## Cationic metabolites in mouse 3T3-L1 preadipocytes across MDI-induced adipocyte differentiation

Mouse 3T3-L1 preadipocytes were induced to become adipocytes with MDI, a cocktail of IBMX, dexamethasone and insulin. Cells were sampled before induction and at days 2, 4, 6 and 8. Amino acids, amines and other positively charged metabolites were measured by capillary electrophoresis mass spectrometry. The study links glucose metabolism during differentiation to α-ketoglutarate-dependent histone demethylation by JMJD1A.

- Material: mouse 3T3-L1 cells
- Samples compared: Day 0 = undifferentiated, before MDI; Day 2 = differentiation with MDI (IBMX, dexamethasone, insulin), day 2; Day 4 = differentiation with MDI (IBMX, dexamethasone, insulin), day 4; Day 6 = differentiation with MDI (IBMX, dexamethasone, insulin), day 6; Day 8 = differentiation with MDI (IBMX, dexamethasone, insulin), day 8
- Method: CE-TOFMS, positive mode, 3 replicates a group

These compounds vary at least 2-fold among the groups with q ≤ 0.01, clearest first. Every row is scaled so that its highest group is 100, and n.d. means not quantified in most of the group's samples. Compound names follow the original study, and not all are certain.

metabolite	Day 0	Day 2	Day 4	Day 6	Day 8
Ornithine	94	100	26	4	2
Serine	100	26	6	7	6
Putrescine	17	100	24	7	4
Aspartic acid	49	100	19	12	10
Isoleucine	100	79	66	14	8
Leucine	100	77	64	16	8
Ophthalmic acid	21	100	6	4	5
Thiamine	12	100	9	5	5
Glutamic acid	100	59	21	15	21
Proline	100	24	21	18	15
Valine	100	75	82	27	15
Choline	100	76	13	27	29
Phosphorylcholine	100	71	14	24	21
5-Hydroxyindoleacetic acid	100	8	32	28	16
Cytidine	34	100	68	27	19
Argininosuccinic acid	19	91	74	100	100
Thymidine	100	75	33	23	19
GABA	74	75	100	41	25
2-Aminoadipic acid	85	85	100	25	29
CAR 2:0	87	27	93	100	80
Hydroxyproline	84	98	100	47	33
Alanine	94	100	76	36	28
Threonine	100	95	68	42	33
Gly-Gly	100	69	58	33	23
1-Methylnicotinamide	63	39	100	100	93
Glycine	100	45	55	42	32
S-Adenosylmethionine	58	70	100	50	35
Hypotaurine	100	43	49	45	42
5-Aminopentanoic acid	100	59	88	51	33
Glycerophosphocholine	100	51	52	41	41
Creatine	67	42	85	100	75
Carnitine	100	35	63	79	74
gamma-Butyrobetaine	59	41	76	100	96
Tyrosine	73	73	100	57	41
Citrulline	37	44	100	77	62
Taurine	100	44	56	64	69
Nicotinamide	35	58	83	100	100
beta-Alanine	44	49	84	100	92
Tyramine	100	42	28	31	27
Pyridoxine	34	100	69	48	34
Lysine	54	100	66	43	37
3-Methylhistidine	60	58	100	58	43
Methionine	100	87	87	63	42
Phenylalanine	69	67	100	61	44
Adenine	50	100	82	39	36
Arginine	78	100	57	55	45
Homoserine	67	100	92	57	45
Histidine	73	73	100	65	50
Methionine sulfoxide	96	51	100	51	47
3-Aminoisobutyric acid	65	50	100	55	50

Many free amino acids fall as differentiation proceeds. The branched-chain amino acids leucine, isoleucine and valine drop sharply after day 4, which fits the known rise in branched-chain amino acid catabolism in maturing adipocytes. Ornithine, putrescine, aspartate and thiamine peak at day 2, during the proliferative phase, while nicotinamide and 1-methylnicotinamide rise at later days.